# Mouse embryonic fibroblasts and early reprogramming colonies, CYLD wild-type versus catalytically inactive CYLD, at days 0, 3 and 4 (rows 1–147 of 3830)

CYLD is a deubiquitinating enzyme and tumour suppressor that regulates NF-κB, TGF-β and other signalling pathways. Embryonic fibroblasts from wild-type mice and from mice carrying the CYLD Δ9 allele, which lacks deubiquitinase activity, were transduced with doxycycline-inducible Oct4, Sox2, Klf4 and c-Myc (the Yamanaka factors) and reprogrammed towards pluripotency. Fibroblasts were sampled at day 0, when doxycycline was added, and emerging colonies were hand-picked at days 3 and 4. Early reprogramming requires a mesenchymal-to-epithelial transition, in which fibroblast and matrix genes are shut down and epithelial genes switched on.

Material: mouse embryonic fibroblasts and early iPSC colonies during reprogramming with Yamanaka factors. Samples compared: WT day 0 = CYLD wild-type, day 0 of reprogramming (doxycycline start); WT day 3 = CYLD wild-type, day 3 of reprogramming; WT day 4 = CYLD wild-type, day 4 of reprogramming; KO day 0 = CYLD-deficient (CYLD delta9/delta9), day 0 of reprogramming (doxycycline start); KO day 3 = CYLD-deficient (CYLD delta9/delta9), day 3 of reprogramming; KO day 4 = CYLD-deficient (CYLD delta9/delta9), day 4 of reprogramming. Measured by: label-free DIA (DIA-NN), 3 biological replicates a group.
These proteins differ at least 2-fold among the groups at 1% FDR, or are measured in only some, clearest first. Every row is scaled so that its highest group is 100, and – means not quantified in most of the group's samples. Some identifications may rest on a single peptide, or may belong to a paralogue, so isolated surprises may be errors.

Transcription factor SOX-2 (Sox2/Sox21): WT day 0 = 3, WT day 3 = 36, WT day 4 = 27, KO day 0 = 2, KO day 3 = 71, KO day 4 = 100; Protein-glutamine gamma-glutamyltransferase 2 (Tgm2): WT day 0 = 4, WT day 3 = 63, WT day 4 = 100, KO day 0 = 3, KO day 3 = 62, KO day 4 = 42; Krueppel-like factor 4 (Klf4): WT day 0 = 2, WT day 3 = 67, WT day 4 = 42, KO day 0 = 4, KO day 3 = 70, KO day 4 = 100; CCN family member 2 (Ccn2): WT day 0 = 100, WT day 3 = 2, WT day 4 = 7, KO day 0 = 99, KO day 3 = 9, KO day 4 = 5; Thrombospondin-1 (Thbs1): WT day 0 = 83, WT day 3 = 4, WT day 4 = 5, KO day 0 = 100, KO day 3 = 15, KO day 4 = 5; Fibulin-2 (Fbln2): WT day 0 = 44, WT day 3 = 2, WT day 4 = 3, KO day 0 = 100, KO day 3 = 81, KO day 4 = 23; CCN family member 1 (Ccn1): WT day 0 = 100, WT day 3 = 5, WT day 4 = 9, KO day 0 = 79, KO day 3 = 13, KO day 4 = 10; Tissue factor (F3): WT day 0 = 54, WT day 3 = 3, WT day 4 = 6, KO day 0 = 100, KO day 3 = 15, KO day 4 = 10; Caveolae-associated protein 2 (Cavin2): WT day 0 = 100, WT day 3 = 5, WT day 4 = 8, KO day 0 = 58, KO day 3 = 11, KO day 4 = 7; Amidophosphoribosyltransferase (Ppat): WT day 0 = 16, WT day 3 = 100, WT day 4 = 81, KO day 0 = 7, KO day 3 = 35, KO day 4 = 38; Protein-lysine 6-oxidase (Lox): WT day 0 = 96, WT day 3 = 6, WT day 4 = 9, KO day 0 = 100, KO day 3 = 19, KO day 4 = 12; Plasminogen activator inhibitor 1 (Serpine1): WT day 0 = 83, WT day 3 = 3, WT day 4 = 6, KO day 0 = 100, KO day 3 = 16, KO day 4 = 11; Fibronectin (Fn1): WT day 0 = 36, WT day 3 = 3, WT day 4 = 4, KO day 0 = 90, KO day 3 = 100, KO day 4 = 28; Podoplanin (Pdpn): WT day 0 = 51, WT day 3 = 5, WT day 4 = 7, KO day 0 = 100, KO day 3 = 25, KO day 4 = 14; NEDD8 ultimate buster 1 (Nub1): WT day 0 = 13, WT day 3 = 61, WT day 4 = 100, KO day 0 = 9, KO day 3 = 47, KO day 4 = 47; Keratin, type I cytoskeletal 19 (Krt19): WT day 0 = 4, WT day 3 = 30, WT day 4 = 100, KO day 0 = 3, KO day 3 = 4, KO day 4 = 11; F-box only protein 50 (Nccrp1): WT day 0 = –, WT day 3 = 15, WT day 4 = 100, KO day 0 = –, KO day 3 = 7, KO day 4 = 3; Myosin regulatory light polypeptide 9 (Myl9): WT day 0 = 100, WT day 3 = 10, WT day 4 = 18, KO day 0 = 76, KO day 3 = 16, KO day 4 = 7; Annexin A8 (Anxa8): WT day 0 = 5, WT day 3 = 67, WT day 4 = 100, KO day 0 = 5, KO day 3 = 18, KO day 4 = 18; Leiomodin-1 (Lmod1): WT day 0 = 100, WT day 3 = 9, WT day 4 = 11, KO day 0 = 64, KO day 3 = 10, KO day 4 = 5; Pyridoxine-5'-phosphate oxidase (Pnpo): WT day 0 = 10, WT day 3 = 63, WT day 4 = 100, KO day 0 = 7, KO day 3 = 34, KO day 4 = 43; Proline dehydrogenase 1, mitochondrial (Prodh): WT day 0 = –, WT day 3 = 81, WT day 4 = 96, KO day 0 = 9, KO day 3 = 80, KO day 4 = 100; 4-hydroxyphenylpyruvate dioxygenase-like protein (Hpdl): WT day 0 = –, WT day 3 = 75, WT day 4 = 100, KO day 0 = 7, KO day 3 = 87, KO day 4 = 93.
Aminoacylase-1 (Acy1): WT day 0 = 15, WT day 3 = 86, WT day 4 = 100, KO day 0 = 7, KO day 3 = 33, KO day 4 = 32; Adenylate kinase 4, mitochondrial (Ak4): WT day 0 = –, WT day 3 = 58, WT day 4 = 36, KO day 0 = 6, KO day 3 = 86, KO day 4 = 100; Prostaglandin E synthase (Ptges): WT day 0 = 32, WT day 3 = 4, WT day 4 = 6, KO day 0 = 100, KO day 3 = 23, KO day 4 = 17; Calponin-2 (Cnn2): WT day 0 = 100, WT day 3 = 17, WT day 4 = 25, KO day 0 = 43, KO day 3 = 17, KO day 4 = 10; Prostaglandin G/H synthase 2 (Ptgs2): WT day 0 = 74, WT day 3 = 9, WT day 4 = 19, KO day 0 = 100, KO day 3 = 17, KO day 4 = 15; Proteinase-activated receptor 1 (F2r): WT day 0 = 75, WT day 3 = 9, WT day 4 = 9, KO day 0 = 100, KO day 3 = 19, KO day 4 = 12; Filamin A-interacting protein 1-like (Filip1l): WT day 0 = 80, WT day 3 = 14, WT day 4 = 20, KO day 0 = 100, KO day 3 = 15, KO day 4 = 9; EMILIN-1 (Emilin1): WT day 0 = 41, WT day 3 = 4, WT day 4 = 4, KO day 0 = 90, KO day 3 = 100, KO day 4 = 39; Protocadherin gamma subfamily A, 7 (Pcdhga10): WT day 0 = 59, WT day 3 = 12, WT day 4 = 11, KO day 0 = 100, KO day 3 = 17, KO day 4 = 13; UV radiation resistance-associated protein (Uvrag): WT day 0 = 9, WT day 3 = 10, WT day 4 = 9, KO day 0 = 100, KO day 3 = 7, KO day 4 = 8; Vascular cell adhesion protein 1 (Vcam1): WT day 0 = 52, WT day 3 = 7, WT day 4 = 9, KO day 0 = 100, KO day 3 = 23, KO day 4 = 15; High mobility group protein HMGI-C (Hmga2): WT day 0 = 83, WT day 3 = 10, WT day 4 = 16, KO day 0 = 100, KO day 3 = 18, KO day 4 = 14; Galectin-7 (Lgals7): WT day 0 = –, WT day 3 = 35, WT day 4 = 100, KO day 0 = –, KO day 3 = 3, KO day 4 = 4; Ladinin-1 (Lad1): WT day 0 = –, WT day 3 = 24, WT day 4 = 100, KO day 0 = –, KO day 3 = 3, KO day 4 = 6; Transgelin (Tagln): WT day 0 = 100, WT day 3 = 15, WT day 4 = 23, KO day 0 = 22, KO day 3 = 9, KO day 4 = 5; Activin receptor type-1 (Acvr1): WT day 0 = 67, WT day 3 = 19, WT day 4 = 18, KO day 0 = 100, KO day 3 = 15, KO day 4 = 10; DNA (cytosine-5)-methyltransferase 3A (Dnmt3a): WT day 0 = 8, WT day 3 = 56, WT day 4 = 61, KO day 0 = 11, KO day 3 = 63, KO day 4 = 100; Insulin-like growth factor-binding protein 7 (Igfbp7): WT day 0 = 55, WT day 3 = 8, WT day 4 = 11, KO day 0 = 100, KO day 3 = 30, KO day 4 = 13; Thimet oligopeptidase (Thop1): WT day 0 = 23, WT day 3 = 80, WT day 4 = 100, KO day 0 = 10, KO day 3 = 24, KO day 4 = 21; Collagen alpha-1(XII) chain (Col12a1): WT day 0 = 94, WT day 3 = 9, WT day 4 = 14, KO day 0 = 100, KO day 3 = 28, KO day 4 = 12; Ubiquitin carboxyl-terminal hydrolase isozyme L1 (Uchl1): WT day 0 = 9, WT day 3 = 86, WT day 4 = 100, KO day 0 = 8, KO day 3 = 23, KO day 4 = 23; Eukaryotic elongation factor 2 kinase (Eef2k): WT day 0 = 20, WT day 3 = 95, WT day 4 = 100, KO day 0 = 7, KO day 3 = 59, KO day 4 = 59; Monocarboxylate transporter 1 (Slc16a1): WT day 0 = 15, WT day 3 = 55, WT day 4 = 54, KO day 0 = 24, KO day 3 = 80, KO day 4 = 100.
Sterol O-acyltransferase 1 (Soat1): WT day 0 = 62, WT day 3 = 10, WT day 4 = 14, KO day 0 = 100, KO day 3 = 27, KO day 4 = 24; Actin, alpha skeletal muscle (Acta1): WT day 0 = 52, WT day 3 = 4, WT day 4 = 10, KO day 0 = 100, KO day 3 = 37, KO day 4 = 15; Tenascin (Tnc): WT day 0 = 67, WT day 3 = 11, WT day 4 = 14, KO day 0 = 100, KO day 3 = 43, KO day 4 = 20; Pleckstrin homology-like domain family B member 2 (Phldb2): WT day 0 = 91, WT day 3 = 15, WT day 4 = 25, KO day 0 = 100, KO day 3 = 19, KO day 4 = 17; Protein Shroom4 (Shroom4): WT day 0 = 79, WT day 3 = 15, WT day 4 = 8, KO day 0 = 100, KO day 3 = 16, KO day 4 = 10; Extracellular matrix protein 1 (Ecm1): WT day 0 = 64, WT day 3 = 11, WT day 4 = 21, KO day 0 = 100, KO day 3 = 29, KO day 4 = 21; Thiosulfate sulfurtransferase (Tst): WT day 0 = 14, WT day 3 = 60, WT day 4 = 75, KO day 0 = 19, KO day 3 = 69, KO day 4 = 100; Caldesmon 1 (Cald1): WT day 0 = 88, WT day 3 = 15, WT day 4 = 23, KO day 0 = 100, KO day 3 = 25, KO day 4 = 15; Cytochrome c oxidase subunit 3 (mt-Co3): WT day 0 = 92, WT day 3 = 9, WT day 4 = 11, KO day 0 = 100, KO day 3 = 38, KO day 4 = 26; Chondroitin sulfate proteoglycan 4 (Cspg4): WT day 0 = 85, WT day 3 = 13, WT day 4 = 18, KO day 0 = 100, KO day 3 = 16, KO day 4 = 16; Sodium/potassium-transporting ATPase subunit beta-1 (Atp1b1): WT day 0 = 84, WT day 3 = 15, WT day 4 = 14, KO day 0 = 100, KO day 3 = 25, KO day 4 = 28; Beta-arrestin-1 (Arrb1): WT day 0 = 20, WT day 3 = 69, WT day 4 = 100, KO day 0 = 10, KO day 3 = 33, KO day 4 = 38; Four and a half LIM domains protein 2 (Fhl2): WT day 0 = 100, WT day 3 = 15, WT day 4 = 26, KO day 0 = 70, KO day 3 = 25, KO day 4 = 16; CYFIP-related Rac1 interactor A (Cyria): WT day 0 = –, WT day 3 = 82, WT day 4 = 100, KO day 0 = 11, KO day 3 = 59, KO day 4 = 58; Ubiquitin carboxyl-terminal hydrolase isozyme L3 (Uchl3): WT day 0 = 25, WT day 3 = 100, WT day 4 = 94, KO day 0 = 5, KO day 3 = 45, KO day 4 = 41; Protein-lysine N-trimethyltransferase SMYD5 (Smyd5): WT day 0 = 24, WT day 3 = 100, WT day 4 = 80, KO day 0 = 9, KO day 3 = 38, KO day 4 = 43; SH3 domain-containing kinase-binding protein 1 (Sh3kbp1): WT day 0 = 100, WT day 3 = 29, WT day 4 = 42, KO day 0 = 45, KO day 3 = 18, KO day 4 = 14; Gamma-glutamyl hydrolase (Ggh): WT day 0 = 11, WT day 3 = 61, WT day 4 = 100, KO day 0 = 12, KO day 3 = 60, KO day 4 = 59; Desmoplakin (Dsp): WT day 0 = 7, WT day 3 = 49, WT day 4 = 100, KO day 0 = 8, KO day 3 = 24, KO day 4 = 28; Pseudouridylate synthase RPUSD2 (Rpusd2): WT day 0 = 32, WT day 3 = 93, WT day 4 = 100, KO day 0 = 10, KO day 3 = 33, KO day 4 = 43; Neurofilament heavy polypeptide (Nefh/Vim/Des): WT day 0 = 41, WT day 3 = 8, WT day 4 = 9, KO day 0 = 100, KO day 3 = 25, KO day 4 = 16; ATP-dependent translocase ABCB1 (Abcb1a): WT day 0 = –, WT day 3 = 75, WT day 4 = 100, KO day 0 = 9, KO day 3 = 56, KO day 4 = 83; Integrin beta-1 (Itgb1): WT day 0 = 74, WT day 3 = 13, WT day 4 = 20, KO day 0 = 100, KO day 3 = 28, KO day 4 = 22.
Beta-sarcoglycan (Sgcb): WT day 0 = 100, WT day 3 = 13, WT day 4 = 8, KO day 0 = 85, KO day 3 = 18, KO day 4 = 20; Neural cell adhesion molecule 1 (Ncam1): WT day 0 = 70, WT day 3 = 15, WT day 4 = 13, KO day 0 = 100, KO day 3 = 45, KO day 4 = 30; tRNA-specific adenosine deaminase 2 (Adat2): WT day 0 = 9, WT day 3 = 96, WT day 4 = 100, KO day 0 = 10, KO day 3 = 56, KO day 4 = 61; Fas apoptotic inhibitory molecule 1 (Faim): WT day 0 = 33, WT day 3 = 82, WT day 4 = 100, KO day 0 = 6, KO day 3 = 42, KO day 4 = 51; Sorbin and SH3 domain-containing protein 1 (Sorbs1): WT day 0 = 98, WT day 3 = 18, WT day 4 = 25, KO day 0 = 100, KO day 3 = 26, KO day 4 = 17; Lipoprotein lipase (Lpl): WT day 0 = 9, WT day 3 = 18, WT day 4 = 18, KO day 0 = –, KO day 3 = 100, KO day 4 = 99; EGF-containing fibulin-like extracellular matrix protein 2 (Efemp2): WT day 0 = 68, WT day 3 = 7, WT day 4 = 13, KO day 0 = 100, KO day 3 = 97, KO day 4 = 45; Netrin receptor UNC5B (Unc5b): WT day 0 = 82, WT day 3 = 36, WT day 4 = 37, KO day 0 = 100, KO day 3 = 22, KO day 4 = 9; Mitochondrial amidoxime reducing component 2 (Mtarc2): WT day 0 = 16, WT day 3 = 48, WT day 4 = 72, KO day 0 = 24, KO day 3 = 100, KO day 4 = 95; Cytokine receptor-like factor 1 (Crlf1): WT day 0 = 100, WT day 3 = 15, WT day 4 = 33, KO day 0 = 80, KO day 3 = 24, KO day 4 = 25; Tubulin beta-3 chain (Tubb3): WT day 0 = 21, WT day 3 = 67, WT day 4 = 100, KO day 0 = 15, KO day 3 = 45, KO day 4 = 42; Nectin-2 (Nectin2): WT day 0 = 74, WT day 3 = 12, WT day 4 = 21, KO day 0 = 100, KO day 3 = 36, KO day 4 = 26; Lysyl oxidase homolog 3 (Loxl3): WT day 0 = 73, WT day 3 = 12, WT day 4 = 20, KO day 0 = 100, KO day 3 = 21, KO day 4 = 13; Leucine-rich repeat transmembrane protein FLRT2 (Flrt2): WT day 0 = 60, WT day 3 = 11, WT day 4 = 13, KO day 0 = 100, KO day 3 = 15, KO day 4 = 11; Heme oxygenase 1 (Hmox1): WT day 0 = 56, WT day 3 = 13, WT day 4 = 21, KO day 0 = 100, KO day 3 = 40, KO day 4 = 23; Fumarylacetoacetase (Fah): WT day 0 = 21, WT day 3 = 100, WT day 4 = 89, KO day 0 = 13, KO day 3 = 59, KO day 4 = 47; Killer cell lectin-like receptor subfamily G member 2 (Klrg2): WT day 0 = –, WT day 3 = 80, WT day 4 = 100, KO day 0 = 12, KO day 3 = 71, KO day 4 = 99; Cadherin-1 (Cdh1): WT day 0 = –, WT day 3 = 47, WT day 4 = 100, KO day 0 = –, KO day 3 = 9, KO day 4 = 19; Palladin (Palld): WT day 0 = 100, WT day 3 = 15, WT day 4 = 29, KO day 0 = 51, KO day 3 = 22, KO day 4 = 13; Nexilin (Nexn): WT day 0 = 77, WT day 3 = 14, WT day 4 = 19, KO day 0 = 100, KO day 3 = 28, KO day 4 = 15; Inositol-3-phosphate synthase 1 (Isyna1): WT day 0 = 16, WT day 3 = 100, WT day 4 = 93, KO day 0 = 12, KO day 3 = 25, KO day 4 = 34; Methylthioribose-1-phosphate isomerase (Mri1): WT day 0 = 30, WT day 3 = 93, WT day 4 = 100, KO day 0 = 13, KO day 3 = 26, KO day 4 = 26; ADP-ribosylation factor-binding protein GGA2 (Gga2): WT day 0 = 54, WT day 3 = 100, WT day 4 = 93, KO day 0 = 18, KO day 3 = 76, KO day 4 = 79.
Calponin-1 (Cnn1): WT day 0 = 100, WT day 3 = 13, WT day 4 = 28, KO day 0 = 84, KO day 3 = 38, KO day 4 = 10; Smoothelin (Smtn): WT day 0 = 93, WT day 3 = 22, WT day 4 = 20, KO day 0 = 100, KO day 3 = 20, KO day 4 = 18; Neutral amino acid transporter B(0) (Slc1a5): WT day 0 = 16, WT day 3 = 74, WT day 4 = 64, KO day 0 = 36, KO day 3 = 93, KO day 4 = 100; Myosin regulatory light chain 12B (Myl12b): WT day 0 = 100, WT day 3 = 17, WT day 4 = 26, KO day 0 = 81, KO day 3 = 20, KO day 4 = 17; Pleckstrin (Plek): WT day 0 = 100, WT day 3 = –, WT day 4 = 11, KO day 0 = 76, KO day 3 = 32, KO day 4 = 50; All-trans-retinol dehydrogenase [NAD(+)] ADH7 (Adh7): WT day 0 = 29, WT day 3 = 70, WT day 4 = 100, KO day 0 = –, KO day 3 = 16, KO day 4 = 11; Lactadherin (Mfge8): WT day 0 = 60, WT day 3 = 14, WT day 4 = 23, KO day 0 = 100, KO day 3 = 44, KO day 4 = 37; ATP-dependent 6-phosphofructokinase, platelet type (Pfkp): WT day 0 = 27, WT day 3 = 90, WT day 4 = 100, KO day 0 = 16, KO day 3 = 55, KO day 4 = 62; Porphobilinogen deaminase (Hmbs): WT day 0 = 58, WT day 3 = 100, WT day 4 = 93, KO day 0 = 16, KO day 3 = 32, KO day 4 = 32; Disabled homolog 2 (Dab2): WT day 0 = 100, WT day 3 = 30, WT day 4 = 26, KO day 0 = 58, KO day 3 = 15, KO day 4 = 15; Serine hydroxymethyltransferase, cytosolic (Shmt1): WT day 0 = 22, WT day 3 = 100, WT day 4 = 73, KO day 0 = 11, KO day 3 = 54, KO day 4 = 55; Proteasome assembly chaperone 3 (Psmg3): WT day 0 = 32, WT day 3 = 100, WT day 4 = 96, KO day 0 = 14, KO day 3 = 41, KO day 4 = 48; Peptidyl-prolyl cis-trans isomerase D (Ppid): WT day 0 = 23, WT day 3 = 100, WT day 4 = 96, KO day 0 = 13, KO day 3 = 41, KO day 4 = 45; Transcription factor BTF3 (Btf3): WT day 0 = 100, WT day 3 = 78, WT day 4 = 67, KO day 0 = 10, KO day 3 = 22, KO day 4 = 20; Beta-1,3-galactosyl-O-glycosyl-glycoprotein beta-1,6-N-acetylglucosaminyltransferase (Gcnt1): WT day 0 = 68, WT day 3 = 12, WT day 4 = 25, KO day 0 = 100, KO day 3 = 22, KO day 4 = 15; Transmembrane protein 176B (Tmem176b): WT day 0 = 31, WT day 3 = 7, WT day 4 = 7, KO day 0 = 100, KO day 3 = 24, KO day 4 = 14; Serine protease 23 (Prss23): WT day 0 = 64, WT day 3 = 9, WT day 4 = 9, KO day 0 = 100, KO day 3 = 97, KO day 4 = 31; Annexin A2 (Anxa2): WT day 0 = 45, WT day 3 = 15, WT day 4 = 17, KO day 0 = 100, KO day 3 = 29, KO day 4 = 24; Thrombospondin-2 (Thbs2): WT day 0 = 50, WT day 3 = 11, WT day 4 = 8, KO day 0 = 100, KO day 3 = 35, KO day 4 = 12; Galectin-3 (Lgals3): WT day 0 = 100, WT day 3 = 42, WT day 4 = 59, KO day 0 = 46, KO day 3 = 18, KO day 4 = 15; Phospholipid phosphatase 3 (Plpp3): WT day 0 = 70, WT day 3 = 15, WT day 4 = 21, KO day 0 = 100, KO day 3 = 35, KO day 4 = 26; CD44 antigen (Cd44): WT day 0 = 56, WT day 3 = 7, WT day 4 = 20, KO day 0 = 100, KO day 3 = 33, KO day 4 = 29; Thrombomodulin (Thbd): WT day 0 = 54, WT day 3 = 13, WT day 4 = 14, KO day 0 = 100, KO day 3 = 32, KO day 4 = 16.
Protein S100-A16 (S100a16): WT day 0 = 12, WT day 3 = 58, WT day 4 = 100, KO day 0 = –, KO day 3 = 79, KO day 4 = 71; NADH dehydrogenase [ubiquinone] 1 beta subcomplex subunit 7 (Ndufb7): WT day 0 = 59, WT day 3 = 14, WT day 4 = 18, KO day 0 = 100, KO day 3 = 54, KO day 4 = 47; Aldehyde dehydrogenase, dimeric NADP-preferring (Aldh3a1): WT day 0 = –, WT day 3 = 38, WT day 4 = 100, KO day 0 = –, KO day 3 = 12, KO day 4 = 9; Ferritin light chain 1 (Ftl1): WT day 0 = 46, WT day 3 = 14, WT day 4 = 13, KO day 0 = 100, KO day 3 = 33, KO day 4 = 22; Protein KTI12 homolog (Kti12): WT day 0 = 35, WT day 3 = 100, WT day 4 = 85, KO day 0 = 14, KO day 3 = 57, KO day 4 = 66; Collagen alpha-2(XI) chain (Col11a2): WT day 0 = 100, WT day 3 = 25, WT day 4 = 22, KO day 0 = 64, KO day 3 = 10, KO day 4 = –; Collagen alpha-2(V) chain (Col5a2): WT day 0 = 100, WT day 3 = 21, WT day 4 = 28, KO day 0 = 89, KO day 3 = 32, KO day 4 = 16; Serine/threonine-protein kinase TAO3 (Taok3): WT day 0 = 24, WT day 3 = 83, WT day 4 = 100, KO day 0 = 15, KO day 3 = 50, KO day 4 = 47; Collagen alpha-1(I) chain (Col1a1): WT day 0 = 98, WT day 3 = 13, WT day 4 = 19, KO day 0 = 100, KO day 3 = 30, KO day 4 = 13; Myosin-11 (Myh11/Myh9): WT day 0 = 71, WT day 3 = 19, WT day 4 = 30, KO day 0 = 100, KO day 3 = 27, KO day 4 = 19; Nidogen-1 (Nid1): WT day 0 = 55, WT day 3 = 14, WT day 4 = 15, KO day 0 = 71, KO day 3 = 100, KO day 4 = 64; Four and a half LIM domains protein 1 (Fhl1): WT day 0 = 100, WT day 3 = 16, WT day 4 = 20, KO day 0 = 46, KO day 3 = 22, KO day 4 = 11; LIM domain only 7 (Lmo7): WT day 0 = 100, WT day 3 = 17, WT day 4 = 26, KO day 0 = 85, KO day 3 = 19, KO day 4 = 18; Collagen alpha-1(V) chain (Col5a1): WT day 0 = 100, WT day 3 = 13, WT day 4 = 16, KO day 0 = 82, KO day 3 = 21, KO day 4 = 15; Protein Wnt-5a (Wnt5a): WT day 0 = 65, WT day 3 = 14, WT day 4 = 19, KO day 0 = 100, KO day 3 = 40, KO day 4 = 23; Collagen alpha-2(I) chain (Col1a2): WT day 0 = 96, WT day 3 = 14, WT day 4 = 20, KO day 0 = 100, KO day 3 = 31, KO day 4 = 11; Aldo-keto reductase family 1 member B1 (Akr1b1): WT day 0 = 34, WT day 3 = 93, WT day 4 = 100, KO day 0 = 15, KO day 3 = 38, KO day 4 = 33; Xaa-Pro dipeptidase (Pepd): WT day 0 = 44, WT day 3 = 100, WT day 4 = 81, KO day 0 = 15, KO day 3 = 43, KO day 4 = 38; Membrane-bound glycerophospholipid O-acyltransferase 1 (Mboat1): WT day 0 = 13, WT day 3 = 69, WT day 4 = 67, KO day 0 = –, KO day 3 = 58, KO day 4 = 100; DnaJ homolog subfamily C member 21 (Dnajc21): WT day 0 = 43, WT day 3 = 100, WT day 4 = 93, KO day 0 = 17, KO day 3 = 40, KO day 4 = 53; Thy-1 membrane glycoprotein (Thy1): WT day 0 = 79, WT day 3 = 13, WT day 4 = 14, KO day 0 = 100, KO day 3 = 58, KO day 4 = 25; Golgi-associated plant pathogenesis-related protein 1 (Glipr2): WT day 0 = 62, WT day 3 = 15, WT day 4 = 19, KO day 0 = 100, KO day 3 = 34, KO day 4 = 23; Alpha-crystallin B chain (Cryab): WT day 0 = 38, WT day 3 = 28, WT day 4 = 100, KO day 0 = 14, KO day 3 = 18, KO day 4 = 20.
Lysyl oxidase homolog 2 (Loxl2): WT day 0 = 57, WT day 3 = 11, WT day 4 = 14, KO day 0 = 100, KO day 3 = 66, KO day 4 = 28; Cytochrome c oxidase subunit 6C (Cox6c): WT day 0 = 58, WT day 3 = 19, WT day 4 = 19, KO day 0 = 100, KO day 3 = 61, KO day 4 = 49; Protein NDRG1 (Ndrg1): WT day 0 = 28, WT day 3 = 89, WT day 4 = 100, KO day 0 = 17, KO day 3 = 34, KO day 4 = 35; Vimentin (Vim): WT day 0 = 49, WT day 3 = 17, WT day 4 = 18, KO day 0 = 100, KO day 3 = 28, KO day 4 = 23; Creatine kinase B-type (Ckb): WT day 0 = 31, WT day 3 = 53, WT day 4 = 100, KO day 0 = 20, KO day 3 = 29, KO day 4 = 21; Calponin-3 (Cnn3): WT day 0 = 100, WT day 3 = 23, WT day 4 = 28, KO day 0 = 56, KO day 3 = 30, KO day 4 = 21; Tropomyosin alpha-1 chain (Tpm1/Tpm2): WT day 0 = 69, WT day 3 = 16, WT day 4 = 20, KO day 0 = 100, KO day 3 = 22, KO day 4 = 12; Coiled-coil domain-containing protein 102A (Ccdc102a): WT day 0 = 81, WT day 3 = 23, WT day 4 = 32, KO day 0 = 100, KO day 3 = 18, KO day 4 = 16; Elongator complex protein 2 (Elp2): WT day 0 = 41, WT day 3 = 100, WT day 4 = 91, KO day 0 = 21, KO day 3 = 63, KO day 4 = 68.

Matrix and TGF-β-responsive fibroblast proteins such as CCN2, thrombospondin-1, lysyl oxidase and PAI-1 peak in day 0 fibroblasts and drop in the colonies, while Sox2 and Klf4 rise, partly or wholly from the introduced transgenes, which this method cannot tell apart from the endogenous genes. Fibulin-2 and fibronectin remain high in CYLD-deficient day 3 colonies but not in wild-type ones, whereas the epithelial proteins keratin 19 and F-box protein 50 (Nccrp1) reach their highest levels in wild-type day 4 colonies and stay low in the mutant. Colonies were picked by hand, so some carry-over of surrounding unreprogrammed cells is possible.